Serum polar metabolites across diet and diabetes groups in peripheral and portal blood of cynomolgus macaques

Aged male cynomolgus macaques were either healthy on chow, fed a high-fat high-sugar diet for about 15 months until they became prediabetic, or had developed type 2 diabetes spontaneously on chow. Serum from peripheral blood and from the hepatic portal vein was analysed by targeted negative-ion LC-MS/MS of water-soluble metabolites.

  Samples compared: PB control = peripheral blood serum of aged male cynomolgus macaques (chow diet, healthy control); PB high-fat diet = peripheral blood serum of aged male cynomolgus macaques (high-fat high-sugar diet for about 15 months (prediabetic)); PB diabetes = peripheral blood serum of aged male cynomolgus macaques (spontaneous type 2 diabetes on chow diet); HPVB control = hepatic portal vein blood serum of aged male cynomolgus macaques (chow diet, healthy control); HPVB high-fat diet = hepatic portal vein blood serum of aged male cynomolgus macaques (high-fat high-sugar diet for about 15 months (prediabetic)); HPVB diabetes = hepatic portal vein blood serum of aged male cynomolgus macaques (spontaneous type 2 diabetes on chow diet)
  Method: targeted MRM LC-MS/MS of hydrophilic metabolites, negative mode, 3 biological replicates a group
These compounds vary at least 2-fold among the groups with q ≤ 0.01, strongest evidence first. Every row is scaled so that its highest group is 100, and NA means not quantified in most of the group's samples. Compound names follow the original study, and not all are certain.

  5-HEPE; PB control = 49, PB high-fat diet = <1, PB diabetes = 100, HPVB control = 29, HPVB high-fat diet = <1, HPVB diabetes = 62
  FA 18:2; PB control = 16, PB high-fat diet = 20, PB diabetes = 100, HPVB control = 12, HPVB high-fat diet = 9, HPVB diabetes = 48
  8,15-DiHETE; PB control = 17, PB high-fat diet = 100, PB diabetes = 40, HPVB control = 9, HPVB high-fat diet = 28, HPVB diabetes = 28
  Palmitoleic acid; PB control = 13, PB high-fat diet = 100, PB diabetes = 47, HPVB control = 9, HPVB high-fat diet = 35, HPVB diabetes = 32
  LPE P-20:2; PB control = 37, PB high-fat diet = 15, PB diabetes = 100, HPVB control = 32, HPVB high-fat diet = 13, HPVB diabetes = 69
  3-Hydroxybutyric acid; PB control = 14, PB high-fat diet = 14, PB diabetes = 89, HPVB control = 24, HPVB high-fat diet = 23, HPVB diabetes = 100
  Malonic acid; PB control = 15, PB high-fat diet = 14, PB diabetes = 90, HPVB control = 25, HPVB high-fat diet = 23, HPVB diabetes = 100
  Dihomo-gamma-linolenic acid; PB control = 21, PB high-fat diet = 43, PB diabetes = 100, HPVB control = 23, HPVB high-fat diet = 24, HPVB diabetes = 60
  3-Hydroxyisovaleric acid; PB control = 41, PB high-fat diet = 29, PB diabetes = 87, HPVB control = 43, HPVB high-fat diet = 27, HPVB diabetes = 100
  N-Linoleoyl glycine; PB control = 30, PB high-fat diet = 44, PB diabetes = 99, HPVB control = 26, HPVB high-fat diet = 42, HPVB diabetes = 100
  gamma-Glutamylleucine; PB control = 39, PB high-fat diet = 36, PB diabetes = 100, HPVB control = 37, HPVB high-fat diet = 37, HPVB diabetes = 86
  5-Hydroxyhexanoic acid; PB control = 66, PB high-fat diet = 37, PB diabetes = 61, HPVB control = 89, HPVB high-fat diet = 61, HPVB diabetes = 100

The ketone body 3-hydroxybutyric acid and malonic acid are several-fold higher in diabetic serum from both sites than in the other groups, as expected when insulin action is impaired. Palmitoleic acid and 8,15-DiHETE peak in peripheral serum of the high-fat high-sugar animals. The diabetic animals remained on chow, so diet and disease status differ together between groups.